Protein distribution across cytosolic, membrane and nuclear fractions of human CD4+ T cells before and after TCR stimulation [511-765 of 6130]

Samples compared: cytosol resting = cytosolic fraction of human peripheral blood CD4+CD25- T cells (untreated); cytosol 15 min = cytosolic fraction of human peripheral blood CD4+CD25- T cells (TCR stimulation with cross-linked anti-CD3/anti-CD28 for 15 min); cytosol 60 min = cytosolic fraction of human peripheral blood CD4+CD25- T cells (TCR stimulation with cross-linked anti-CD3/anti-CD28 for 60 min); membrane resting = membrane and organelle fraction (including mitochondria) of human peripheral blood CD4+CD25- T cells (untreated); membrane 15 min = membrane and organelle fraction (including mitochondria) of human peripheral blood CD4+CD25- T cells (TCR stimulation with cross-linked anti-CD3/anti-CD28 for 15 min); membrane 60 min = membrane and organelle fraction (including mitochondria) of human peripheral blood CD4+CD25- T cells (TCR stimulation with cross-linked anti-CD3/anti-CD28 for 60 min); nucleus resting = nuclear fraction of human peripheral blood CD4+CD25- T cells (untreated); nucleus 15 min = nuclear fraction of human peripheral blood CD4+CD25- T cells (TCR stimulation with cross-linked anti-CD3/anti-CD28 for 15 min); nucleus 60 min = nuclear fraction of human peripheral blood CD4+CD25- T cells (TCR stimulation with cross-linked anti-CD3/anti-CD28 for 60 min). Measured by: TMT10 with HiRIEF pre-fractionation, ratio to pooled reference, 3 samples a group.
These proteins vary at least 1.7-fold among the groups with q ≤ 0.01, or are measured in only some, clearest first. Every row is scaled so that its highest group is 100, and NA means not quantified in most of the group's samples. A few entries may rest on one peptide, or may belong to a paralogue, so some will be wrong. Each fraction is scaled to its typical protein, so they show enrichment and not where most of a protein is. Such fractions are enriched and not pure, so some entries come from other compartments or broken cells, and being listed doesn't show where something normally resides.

Gene	Description	cytosol resting	cytosol 15 min	cytosol 60 min	membrane resting	membrane 15 min	membrane 60 min	nucleus resting	nucleus 15 min	nucleus 60 min
BACC1	BPTF-associated chromatin complex component 1	15	15	15	10	11	12	91	80	100
S100A11	Protein S100-A11	100	98	97	22	24	17	16	14	18
CREB1	Cyclic AMP-responsive element-binding protein 1	10	9	10	16	19	20	69	86	100
ACAA2	3-ketoacyl-CoA thiolase, mitochondrial	14	15	14	88	86	100	33	35	21
ABHD14B	Putative protein-lysine deacylase ABHD14B	94	94	100	23	23	16	23	20	25
TMEM165	Putative divalent cation/proton antiporter TMEM165	10	11	12	90	90	100	32	30	23
AATF	Protein AATF	11	11	11	12	14	13	97	86	100
DDX39A	ATP-dependent RNA helicase DDX39A	12	13	14	30	29	34	85	70	100
CWC15	Spliceosome-associated protein CWC15 homolog	11	11	12	24	26	25	87	84	100
NMNAT1	Nicotinamide/nicotinic acid mononucleotide adenylyltransferase 1	14	12	13	30	30	31	84	71	100
SUCLG2	Succinate--CoA ligase [GDP-forming] subunit beta, mitochondrial	14	15	15	87	86	100	32	35	24
MAP2K1	Dual specificity mitogen-activated protein kinase kinase 1	96	100	95	23	23	18	13	16	16
RFX5	DNA-binding protein RFX5	10	12	11	22	22	27	100	88	100
MTPAP	Poly(A) RNA polymerase, mitochondrial	11	12	11	27	27	29	79	76	100
HDAC1	Histone deacetylase 1	13	14	15	28	28	31	79	77	100
KMT2E	lysine methyltransferase 2E	14	15	13	16	16	16	78	74	100
ESF1	ESF1 homolog	14	13	13	17	18	18	78	60	100
ANXA1	Annexin A1	99	100	98	24	24	17	16	16	20
ALYREF	Aly/REF export factor	11	12	10	23	24	26	100	75	94
EZH1	Histone-lysine N-methyltransferase EZH1	12	10	12	9	10	10	72	53	100
RBM28	RNA-binding protein 28	13	13	12	18	18	17	77	68	100
NKTR	NK-tumor recognition protein	13	13	13	22	24	24	95	73	100
FAM185A	Protein FAM185A	11	15	17	87	90	100	31	35	21
CCDC127	Coiled-coil domain-containing protein 127	14	15	15	85	90	100	61	58	65
MAP2K6	Dual specificity mitogen-activated protein kinase kinase 6	99	100	99	24	23	19	16	16	18
UHRF2	E3 ubiquitin-protein ligase UHRF2	12	12	13	21	21	22	77	79	100
PRDX6	Peroxiredoxin-6	94	100	93	23	24	18	18	15	24
RLF	Zinc finger protein Rlf	16	15	16	10	11	9	80	74	100
MAZ	Myc-associated zinc finger protein	10	10	9	14	14	15	86	80	100
SNRPE	small nuclear ribonucleoprotein polypeptide E	10	9	10	20	21	23	71	57	100
COQ7	coenzyme Q7, hydroxylase	12	15	13	91	88	100	31	40	25
EIF2B1	Translation initiation factor eIF2B subunit alpha	96	96	100	25	23	19	17	15	20
GOT1	Aspartate aminotransferase, cytoplasmic	96	100	98	22	23	16	15	15	19
CYP20A1	Cytochrome P450 20A1	17	15	18	92	87	100	32	35	22
CORO7-PAM16	CORO7-PAM16 readthrough	10	11	13	91	82	100	42	38	37
ZMYM4	Zinc finger MYM-type protein 4	13	12	12	19	18	19	91	78	100
RUNX1	Runt-related transcription factor 1	13	13	14	16	16	17	88	86	100
BCAP29	B-cell receptor-associated protein 29	17	17	18	94	84	100	43	45	41
RGS14	Regulator of G-protein signaling 14	95	94	100	35	31	30	15	17	16
NUP35	Nucleoporin NUP35	11	10	12	20	19	23	84	79	100
BLVRA	Biliverdin reductase A	100	100	95	25	25	18	17	16	19
SUZ12	Polycomb protein SUZ12	9	9	8	7	7	8	70	63	100
EMC2	ER membrane protein complex subunit 2	15	16	16	87	89	100	39	38	28
KAT2B	Histone acetyltransferase KAT2B	8	7	6	16	16	19	66	65	100
LDHA	L-lactate dehydrogenase A chain	95	100	94	24	25	19	19	18	24
ACAP1	ArfGAP with coiled-coil, ankyrin repeat and PH domains 1	100	96	100	31	31	24	13	12	11
ARHGDIA	Rho GDP-dissociation inhibitor 1	96	99	100	24	25	18	17	17	19
MBD2	Methyl-CpG-binding domain protein 2	9	10	12	23	22	25	92	86	100
NDUFA10	NADH dehydrogenase [ubiquinone] 1 alpha subcomplex subunit 10, mitochondrial	16	16	17	93	88	100	37	39	24
DNTTIP2	Deoxynucleotidyltransferase terminal-interacting protein 2	13	12	12	13	13	13	91	81	100
ANXA6	Annexin A6	96	100	97	30	29	23	17	17	19
IWS1	Protein IWS1 homolog	16	16	16	26	25	24	86	73	100
CBX5	Chromobox protein homolog 5	14	13	15	25	24	26	86	82	100
RESF1	Retroelement silencing factor 1	14	15	14	15	16	16	83	81	100
PGK2	Phosphoglycerate kinase 2	99	100	100	25	25	18	13	17	16
AARS1	Alanine--tRNA ligase, cytoplasmic	96	100	90	22	22	16	16	16	19
MAU2	MAU2 chromatid cohesion factor homolog	12	12	12	20	21	24	68	71	100
MDH2	Malate dehydrogenase, mitochondrial	15	16	16	100	93	93	31	33	24
SEC11C	SEC11 homolog C, signal peptidase complex subunit	15	12	14	80	79	100	33	34	27
CCDC90B	Coiled-coil domain-containing protein 90B, mitochondrial	14	14	13	95	94	100	38	34	27
NUP37	Nucleoporin Nup37	18	18	20	12	13	12	89	74	100
FTSJ3	pre-rRNA 2'-O-ribose RNA methyltransferase FTSJ3	13	14	14	20	22	23	91	74	100
NRBP1	Nuclear receptor-binding protein	98	100	97	20	20	15	16	14	21
ATP5G1	ATP synthase, H+ transporting, mitochondrial Fo complex subunit C1 (subunit 9)	14	16	15	88	89	100	32	34	21
GGPS1	Geranylgeranyl pyrophosphate synthase	95	100	100	25	26	19	20	17	22
PPIG	Peptidyl-prolyl cis-trans isomerase G	13	12	14	43	45	47	86	81	100
CBR3	Carbonyl reductase [NADPH] 3	94	99	100	30	27	24	16	16	20
MYH9	Myosin-9	99	100	98	24	24	17	23	22	26
NAA50	N(alpha)-acetyltransferase 50, NatE catalytic subunit	96	98	100	27	25	20	16	16	18
LYRM7	Complex III assembly factor LYRM7	12	12	11	98	96	100	32	32	13
ZBTB7B	Zinc finger and BTB domain-containing protein 7B	13	12	11	18	21	21	72	72	100
GDI2	Rab GDP dissociation inhibitor beta	93	100	93	22	23	17	17	16	22
ENSP00000390331.1		10	13	12	90	90	100	35	38	23
CHCHD6	MICOS complex subunit MIC25	17	12	15	100	91	94	40	45	29
HSD17B11	hydroxysteroid 17-beta dehydrogenase 11	17	19	20	88	87	100	47	47	36
SCML2	Sex comb on midleg-like protein 2	9	11	9	10	9	12	62	73	100
SARS1	Serine--tRNA ligase, cytoplasmic	99	100	98	26	27	21	16	16	19
SNRNP40	U5 small nuclear ribonucleoprotein 40 kDa protein	15	14	14	24	25	26	85	74	100
PRDM2	PR domain zinc finger protein 2	11	12	12	14	14	13	71	62	100
FAM111A	Serine protease FAM111A	11	11	12	17	19	20	68	62	100
U2AF1	Splicing factor U2AF 35 kDa subunit	14	12	14	51	48	58	100	88	98
COMMD9	COMM domain-containing protein 9	95	100	93	26	25	23	10	15	12
CPSF1	Cleavage and polyadenylation specificity factor subunit 1	11	11	11	18	20	19	79	63	100
GSTP1	Glutathione S-transferase P	88	96	100	21	20	14	16	16	21
MORF4L2	Mortality factor 4-like protein 2	15	16	15	15	16	16	74	66	100
STRN	Striatin	14	13	13	31	31	33	81	70	100
VPS37B	Vacuolar protein sorting-associated protein 37B	100	97	96	26	27	22	14	15	23
RRP8	Ribosomal RNA-processing protein 8	12	12	11	11	11	13	70	75	100
ETFDH	Electron transfer flavoprotein-ubiquinone oxidoreductase, mitochondrial	13	14	15	100	92	95	33	37	27
PMM2	Phosphomannomutase 2	96	100	95	23	23	18	17	16	19
PGM2L1	Glucose 1,6-bisphosphate synthase	97	95	100	24	23	18	17	20	21
FTH1	Ferritin heavy chain	96	96	100	30	29	24	20	17	21
NACA	Nascent polypeptide-associated complex subunit alpha, muscle-specific form	100	99	93	29	31	23	17	15	18
USP39	ubiquitin specific peptidase 39	13	13	14	18	20	21	72	64	100
LEO1	RNA polymerase-associated protein LEO1	10	10	10	21	21	22	100	83	98
PHF20	PHD finger protein 20	13	11	12	12	12	11	81	67	100
SSR3	signal sequence receptor subunit 3	13	12	14	94	89	100	43	42	31
BAZ2A	bromodomain adjacent to zinc finger domain 2A	12	13	12	12	12	12	84	72	100
COTL1	Coactosin-like protein	93	100	93	22	22	16	17	17	19
GLE1	mRNA export factor GLE1	12	10	11	13	13	14	79	74	100
SAP30L	Histone deacetylase complex subunit SAP30L	11	12	11	22	24	25	70	73	100
ALG11	GDP-Man:Man(3)GlcNAc(2)-PP-Dol alpha-1,2-mannosyltransferase	10	13	11	83	83	100	26	35	16
INTS10	Integrator complex subunit 10	14	14	13	22	22	23	86	71	100
CPT2	Carnitine O-palmitoyltransferase 2, mitochondrial	15	14	14	91	90	100	32	36	21
PTER	N-acetyltaurine hydrolase	97	99	100	28	26	21	17	19	21
PRPF19	Pre-mRNA-processing factor 19	15	15	14	18	19	19	79	71	100
KDM2B	Lysine-specific demethylase 2B	16	15	16	15	17	17	76	60	100
INPP1	Inositol polyphosphate 1-phosphatase	100	99	98	25	22	18	10	13	15
ZNF22	Zinc finger protein 22	10	10	11	11	11	12	100	65	94
RCL1	RNA 3'-terminal phosphate cyclase-like protein	10	12	10	16	16	16	100	93	99
PHC2	Polyhomeotic-like protein 2	13	12	15	19	20	22	72	70	100
WARS1	Tryptophan--tRNA ligase, cytoplasmic	95	100	97	27	25	23	14	17	18
ALG6	ALG6, alpha-1,3-glucosyltransferase	13	15	13	91	92	100	49	46	50
EBP	3-beta-hydroxysteroid-Delta(8),Delta(7)-isomerase	8	8	8	87	73	100	28	31	16
S100A6	S100 calcium binding protein A6	99	100	98	26	26	20	20	19	23
ZNF326	DBIRD complex subunit ZNF326	5	6	6	14	12	15	68	54	100
YLPM1	YLP motif-containing protein 1	12	12	12	23	27	27	91	78	100
CIZ1	Cip1-interacting zinc finger protein	9	11	11	12	13	13	84	99	100
ATL3	Atlastin-3	17	18	19	96	92	100	37	40	28
RNPEP	Aminopeptidase B	93	100	100	25	22	17	18	17	19
KAT2A	Histone acetyltransferase KAT2A	11	14	12	16	16	18	89	70	100
UTP3	Something about silencing protein 10	13	11	13	24	22	23	96	61	100
GBP1	Guanylate-binding protein 1	100	99	98	26	26	20	19	18	22
CHAMP1	Chromosome alignment-maintaining phosphoprotein 1	16	15	16	32	32	38	94	91	100
SUGP2	SURP and G-patch domain-containing protein 2	12	13	12	27	30	31	99	81	100
YWHAZ	14-3-3 protein zeta/delta	98	100	97	28	30	23	18	17	20
RBM10	RNA-binding protein 10	11	10	11	18	20	21	87	88	100
HNRNPA2B1	Heterogeneous nuclear ribonucleoproteins A2/B1	10	10	10	23	22	25	100	76	90
TMBIM6	transmembrane BAX inhibitor motif containing 6	13	15	17	87	90	100	29	34	20
TGOLN2	Trans-Golgi network integral membrane protein 2	13	13	13	100	96	99	37	33	26
ARLN	Sarcoplasmic/endoplasmic reticulum calcium ATPase regulator ARLN	9	12	11	80	65	100	29	34	21
POLR1F	DNA-directed RNA polymerase I subunit RPA43	13	12	13	11	13	12	65	89	100
PAK1IP1	p21-activated protein kinase-interacting protein 1	13	13	14	21	21	21	69	69	100
EFTUD2	116 kDa U5 small nuclear ribonucleoprotein component	17	17	16	23	24	23	89	73	100
NAA10	N-alpha-acetyltransferase 10	95	93	100	24	24	18	15	17	18
GLOD4	Glyoxalase domain-containing protein 4	93	100	94	29	28	22	19	18	24
ORC3	Origin recognition complex subunit 3	12	13	14	24	23	25	88	73	100
NGDN	Neuroguidin	14	14	13	15	15	16	67	66	100
MRPL10	Large ribosomal subunit protein uL10m	14	15	18	95	89	100	47	46	34
MAFK	Transcription factor MafK	19	20	17	10	11	12	90	92	100
ZNF146	Zinc finger protein OZF	13	12	13	18	19	18	77	63	100
ADK	Adenosine kinase	95	100	100	23	24	17	15	18	19
AQR	RNA helicase aquarius	14	14	14	27	28	28	95	72	100
TMPO	Lamina-associated polypeptide 2, isoforms beta/gamma	13	13	11	43	41	48	92	82	100
SCAF1	Splicing factor, arginine/serine-rich 19	12	10	12	23	24	23	83	70	100
MCCC1	Methylcrotonoyl-CoA carboxylase subunit alpha, mitochondrial	17	17	19	94	87	100	37	40	31
NVL	Nuclear valosin-containing protein-like	15	10	13	22	23	21	74	84	100
ILF2	interleukin enhancer binding factor 2	12	12	12	21	22	24	84	67	100
GFPT1	Glutamine--fructose-6-phosphate aminotransferase [isomerizing] 1	99	99	100	22	24	17	16	17	23
BCL2L13	Bcl-2-like protein 13	17	18	21	92	87	100	38	37	31
UCHL3	Ubiquitin carboxyl-terminal hydrolase isozyme L3	96	97	100	20	21	16	10	14	16
TFAP4	Transcription factor AP-4	15	12	11	16	17	18	90	88	100
BCAP31	B-cell receptor-associated protein 31	16	16	15	84	88	100	36	37	28
MRPS22	mitochondrial ribosomal protein S22	19	18	20	89	88	100	45	42	35
SLU7	Pre-mRNA-splicing factor SLU7	16	15	14	29	29	31	81	78	100
BET1	BET1 homolog	16	18	16	88	91	100	38	41	26
RBM6	RNA-binding protein 6	14	13	14	23	25	26	88	79	100
TAF3	Transcription initiation factor TFIID subunit 3	7	8	7	9	11	11	100	73	86
LETM1	Mitochondrial proton/calcium exchanger protein	15	16	16	97	92	100	36	36	24
INPP5K	Inositol polyphosphate 5-phosphatase K	10	9	9	85	86	100	29	34	19
CRELD1	Protein disulfide isomerase CRELD1	14	15	16	86	89	100	36	38	29
ZNF639	Zinc finger protein 639	14	12	13	14	15	16	78	75	100
HNRNPM	Heterogeneous nuclear ribonucleoprotein M	9	9	9	16	19	18	100	77	93
ACADSB	Short/branched chain specific acyl-CoA dehydrogenase, mitochondrial	12	13	13	89	92	100	33	37	23
IPO9	Importin-9	100	99	94	25	27	21	20	18	24
TALDO1	Transaldolase	99	100	97	31	32	28	18	20	19
NSMCE4A	Non-structural maintenance of chromosomes element 4 homolog A	13	13	14	13	13	14	71	71	100
WIZ	Protein Wiz	13	13	14	13	13	12	92	85	100
GCN1	Stalled ribosome sensor GCN1	98	100	96	25	25	19	22	21	25
PCYOX1	Prenylcysteine oxidase 1	17	16	16	91	86	100	32	33	25
UBAC2	Ubiquitin-associated domain-containing protein 2	15	16	16	86	84	100	36	36	27
C11orf54	Ester hydrolase C11orf54	97	100	91	21	22	16	15	13	19
MYO1G	Unconventional myosin-Ig	14	14	14	21	20	20	89	58	100
GSTK1	Glutathione S-transferase kappa 1	15	17	18	95	90	100	37	41	30
TAF6L	TAF6-like RNA polymerase II p300/CBP-associated factor-associated factor 65 kDa subunit 6L	10	11	11	20	22	24	81	84	100
GSTM2	Glutathione S-transferase Mu 2	93	94	100	21	21	13	18	19	22
EHMT2	Histone-lysine N-methyltransferase EHMT2	17	16	14	17	17	18	82	69	100
PDPK1	3-phosphoinositide dependent protein kinase 1	89	92	100	23	22	18	15	18	24
AKT3	RAC-gamma serine/threonine-protein kinase	95	96	100	25	23	19	12	14	15
GIMAP2	GTPase IMAP family member 2	15	13	16	88	87	100	58	60	45
HDHD5	Haloacid dehalogenase-like hydrolase domain-containing 5	19	20	21	92	87	100	39	44	30
RABEP1	Rab GTPase-binding effector protein 1	98	100	98	29	30	26	20	19	23
DNM2	Dynamin-2	95	100	99	15	16	9	11	10	10
S100A4	Protein S100-A4	100	99	98	22	23	17	21	21	25
NDUFA9	NADH dehydrogenase [ubiquinone] 1 alpha subcomplex subunit 9, mitochondrial	18	18	18	90	84	100	48	41	38
DNMT1	DNA (cytosine-5)-methyltransferase 1	15	14	16	16	17	18	66	72	100
ANXA5	Annexin A5	95	100	97	28	29	22	19	20	23
JPT1	Jupiter microtubule associated homolog 1	95	100	97	27	28	20	13	14	18
STAT1	Signal transducer and activator of transcription 1-alpha/beta	99	100	99	29	29	27	20	22	24
RBM14	RNA-binding protein 14	10	11	11	16	17	19	96	83	100
RBM34	RNA-binding protein 34	14	13	13	22	22	22	91	78	100
PEX14	Peroxisomal membrane protein PEX14	11	13	13	80	85	100	39	41	28
ATP5F1	ATP synthase, H+ transporting, mitochondrial Fo complex subunit B1	19	18	18	85	85	100	37	38	29
MRPS27	Small ribosomal subunit protein mS27	17	17	16	92	86	100	42	45	38
KDM8	Bifunctional peptidase and arginyl-hydroxylase JMJD5	89	83	100	21	23	18	12	16	15
NNT	NAD(P) transhydrogenase, mitochondrial	15	15	15	92	95	100	41	43	35
IKZF1	DNA-binding protein Ikaros	13	14	13	22	22	23	84	87	100
SERPINB9	Serpin B9	98	99	100	26	26	21	22	20	27
RBM45	RNA-binding protein 45	8	8	8	16	15	17	88	71	100
HSDL1	Inactive hydroxysteroid dehydrogenase-like protein 1	17	20	19	100	86	99	40	41	35
LEF1	Lymphoid enhancer-binding factor 1	11	12	12	14	13	14	100	91	91
CBR1	Carbonyl reductase [NADPH] 1	100	100	100	23	22	18	16	16	17
FAM107B	Protein FAM107B	97	100	92	29	32	26	18	18	20
STT3B	Dolichyl-diphosphooligosaccharide--protein glycosyltransferase subunit STT3B	13	14	15	87	89	100	62	59	63
KDM5A	Lysine-specific demethylase 5A	11	11	10	11	12	11	95	85	100
MRPL1	Large ribosomal subunit protein uL1m	15	13	15	90	92	100	41	49	37
DDX51	ATP-dependent RNA helicase DDX51	17	16	15	13	14	14	94	78	100
MCCC2	Methylcrotonoyl-CoA carboxylase beta chain, mitochondrial	17	18	17	98	88	100	42	39	32
NIPSNAP2	Protein NipSnap homolog 2	18	21	18	86	87	100	86	81	86
RRP36	Ribosomal RNA processing protein 36 homolog	14	12	12	16	16	18	80	66	100
DDX39B	Spliceosome RNA helicase DDX39B	14	14	14	32	33	35	81	67	100
TXNDC17	Thioredoxin domain-containing protein 17	96	100	94	23	22	15	16	17	18
PBDC1	Protein PBDC1	100	98	100	25	23	17	20	20	25
UIMC1	BRCA1-A complex subunit RAP80	14	16	15	24	24	26	89	74	100
NDUFB3	NADH dehydrogenase [ubiquinone] 1 beta subcomplex subunit 3	14	15	16	95	94	100	42	43	33
ECHS1	Enoyl-CoA hydratase, mitochondrial	14	14	16	95	88	100	41	38	32
FARS2	Phenylalanine--tRNA ligase, mitochondrial	14	15	16	87	89	100	40	39	29
PPID	Peptidyl-prolyl cis-trans isomerase D	97	100	95	30	28	24	20	19	19
MAD1L1	Mitotic spindle assembly checkpoint protein MAD1	13	14	14	20	19	19	82	90	100
USP14	Ubiquitin carboxyl-terminal hydrolase 14	99	100	99	26	29	23	19	19	22
TUBA4A	Tubulin alpha-4A chain	99	100	96	23	23	17	19	17	23
NFKBIB	NFKB inhibitor beta	100	99	97	27	24	21	17	16	17
PKM	Pyruvate kinase PKM	97	97	100	24	25	18	20	17	29
UBE2O	(E3-independent) E2 ubiquitin-conjugating enzyme	99	100	96	28	25	20	20	20	25
DIAPH1	Protein diaphanous homolog 1	94	100	93	26	25	20	22	22	26
MRPS28	Small ribosomal subunit protein bS1m	17	18	19	100	84	96	45	46	39
CDC40	cell division cycle 40	15	14	14	17	19	19	73	75	100
FLNA	Filamin-A	100	100	97	25	26	20	23	22	26
SLC25A11	solute carrier family 25 member 11	17	17	18	86	89	100	40	41	34
SDHA	Succinate dehydrogenase [ubiquinone] flavoprotein subunit, mitochondrial	17	18	18	92	89	100	37	36	27
DDX5	Probable ATP-dependent RNA helicase DDX5	13	13	13	20	21	23	81	73	100
ZBTB4	Zinc finger and BTB domain-containing protein 4	16	13	12	15	15	18	99	81	100
RUNX3	Runt-related transcription factor 3	10	9	12	14	15	17	90	81	100
IPO5	Importin-5	98	99	100	27	27	22	20	20	24
PAXBP1	PAX3- and PAX7-binding protein 1	15	14	14	31	31	32	92	68	100
ACIN1	Apoptotic chromatin condensation inducer in the nucleus	12	11	14	14	16	14	100	70	100
PCGF6	Polycomb group RING finger protein 6	15	15	13	12	12	13	77	73	100
GALE	UDP-glucose 4-epimerase	98	100	96	31	28	26	17	16	22
SRSF7	Serine/arginine-rich splicing factor 7	12	12	12	42	40	47	96	84	100
TIMM44	Mitochondrial import inner membrane translocase subunit TIM44	17	18	19	92	88	100	41	43	34
SEPTIN6	Septin-6	99	99	100	24	23	19	18	20	21
MAN2A1	Alpha-mannosidase 2	19	19	20	94	86	100	53	52	52
SEC22B	Vesicle-trafficking protein SEC22b	19	20	20	94	89	100	42	45	33
SNIP1	Smad nuclear-interacting protein 1	12	12	13	37	34	38	76	72	100
RNPC3	RNA-binding region-containing protein 3	12	11	13	31	35	32	70	73	100
VPS25	Vacuolar protein-sorting-associated protein 25	97	100	90	34	34	30	18	19	20
NSMCE3	Non-structural maintenance of chromosomes element 3 homolog	13	12	14	19	20	21	88	79	100
AGPAT3	1-acyl-sn-glycerol-3-phosphate acyltransferase gamma	14	15	16	90	83	100	35	36	29
TMEM201	transmembrane protein 201	9	10	10	15	16	18	96	78	100
C1orf174	UPF0688 protein C1orf174	12	10	11	11	12	10	73	72	100
DDX50	ATP-dependent RNA helicase DDX50	14	13	13	22	23	25	94	77	100
HSPA9	Stress-70 protein, mitochondrial	19	20	19	97	93	100	42	39	32
TXNRD2	thioredoxin reductase 2	16	17	17	98	100	98	35	37	26
MDH1	Malate dehydrogenase, cytoplasmic	99	100	99	28	28	21	21	19	25
DHCR7	7-dehydrocholesterol reductase	12	13	13	92	82	100	44	45	34